# Mouse stool metabolites across radiation doses with and without iron loading (positive-mode LC-MS)

Mice received intravenous saline or iron dextran (50 mg iron over two weeks) to model transfusional iron overload. They were then left unirradiated or given 7 to 11 Gy of caesium-137 gamma radiation, split into two fractions three hours apart, and stool was collected afterwards. Stool metabolites come from diet, host secretions and gut bacteria, so shifts can reflect changes in the microbiome as well as in the host.

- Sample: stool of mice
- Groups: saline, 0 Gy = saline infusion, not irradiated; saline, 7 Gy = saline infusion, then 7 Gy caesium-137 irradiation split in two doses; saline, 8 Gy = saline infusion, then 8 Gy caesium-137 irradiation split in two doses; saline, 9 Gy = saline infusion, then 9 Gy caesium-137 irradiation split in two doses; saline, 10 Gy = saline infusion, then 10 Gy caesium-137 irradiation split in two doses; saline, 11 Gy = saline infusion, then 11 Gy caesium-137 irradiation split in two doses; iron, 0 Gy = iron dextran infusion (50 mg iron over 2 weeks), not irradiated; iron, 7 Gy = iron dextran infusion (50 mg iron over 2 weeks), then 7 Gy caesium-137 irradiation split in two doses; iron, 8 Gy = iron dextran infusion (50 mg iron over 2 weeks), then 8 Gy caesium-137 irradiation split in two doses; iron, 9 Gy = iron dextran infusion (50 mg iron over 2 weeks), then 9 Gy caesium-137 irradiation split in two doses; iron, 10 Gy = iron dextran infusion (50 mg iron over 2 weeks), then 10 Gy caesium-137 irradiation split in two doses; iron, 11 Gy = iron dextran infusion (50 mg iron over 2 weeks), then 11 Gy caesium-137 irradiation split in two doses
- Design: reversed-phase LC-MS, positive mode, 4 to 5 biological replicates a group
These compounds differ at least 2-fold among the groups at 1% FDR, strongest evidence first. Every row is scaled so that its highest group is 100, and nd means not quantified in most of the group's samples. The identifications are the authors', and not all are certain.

| Metabolite | saline, 0 Gy | saline, 7 Gy | saline, 8 Gy | saline, 9 Gy | saline, 10 Gy | saline, 11 Gy | iron, 0 Gy | iron, 7 Gy | iron, 8 Gy | iron, 9 Gy | iron, 10 Gy | iron, 11 Gy |
| --- | --- | --- | --- | --- | --- | --- | --- | --- | --- | --- | --- | --- |
| Indolepyruvic acid | 100 | 100 | 89 | 69 | 82 | 82 | 38 | 24 | 28 | 17 | 25 | 20 |
| Spermidine | 12 | 65 | 84 | 30 | 27 | 100 | 13 | 41 | 51 | 35 | 66 | 39 |
| Arginine | 15 | 12 | 100 | 10 | 14 | 70 | 12 | 54 | 24 | 16 | 42 | 5 |
| AMP | 63 | 45 | 44 | 67 | 56 | 64 | 100 | 20 | 13 | 42 | 31 | 32 |
| Guanine | 57 | 40 | 84 | 51 | 84 | 90 | 53 | 98 | 96 | 42 | 100 | 17 |
| Cytidine | 100 | 24 | 44 | 47 | 77 | 42 | 44 | 68 | 39 | 41 | 65 | 20 |
| Glutamic acid | 52 | 46 | 30 | 28 | 28 | 24 | 89 | 29 | 21 | 88 | 20 | 100 |
| 6-Hydroxykynurenic acid | 25 | 79 | 87 | 46 | 57 | 100 | 41 | 49 | 65 | 29 | 78 | 80 |
| 5-Oxoproline | 65 | 51 | 36 | 34 | 34 | 32 | 100 | 43 | 25 | 93 | 29 | 98 |
| Methionine sulfoxide | 95 | 65 | 63 | 48 | 60 | 77 | 100 | 79 | 49 | 48 | 59 | 34 |
| CAR 3:0 | 86 | 48 | 38 | 37 | 40 | 46 | 100 | 41 | 42 | 63 | 39 | 48 |
| CAR 4:0 | 51 | 75 | 77 | 60 | 54 | 45 | 51 | 78 | 94 | 78 | 78 | 100 |
| Lysine | 33 | 100 | 71 | 38 | 36 | 68 | 55 | 54 | 53 | 53 | 39 | 73 |
| CAR 4:0;DC | 48 | 92 | 81 | 61 | 67 | 63 | 54 | 74 | 94 | 100 | 85 | 99 |
| gamma-Glutamyl-gamma-aminobutyric acid | 100 | 64 | 49 | 43 | 46 | 53 | 91 | 45 | 61 | 98 | 57 | 64 |

Indolepyruvic acid, a tryptophan-derived metabolite made largely by gut bacteria, is lower in every iron-infused group than in the matching saline group. Spermidine is lowest in the two unirradiated groups and higher after irradiation, which fits the polyamine increases seen in other organs. Radiation at these doses injures the gut and reduces food intake, so some stool changes may reflect diet and transit as well as metabolism.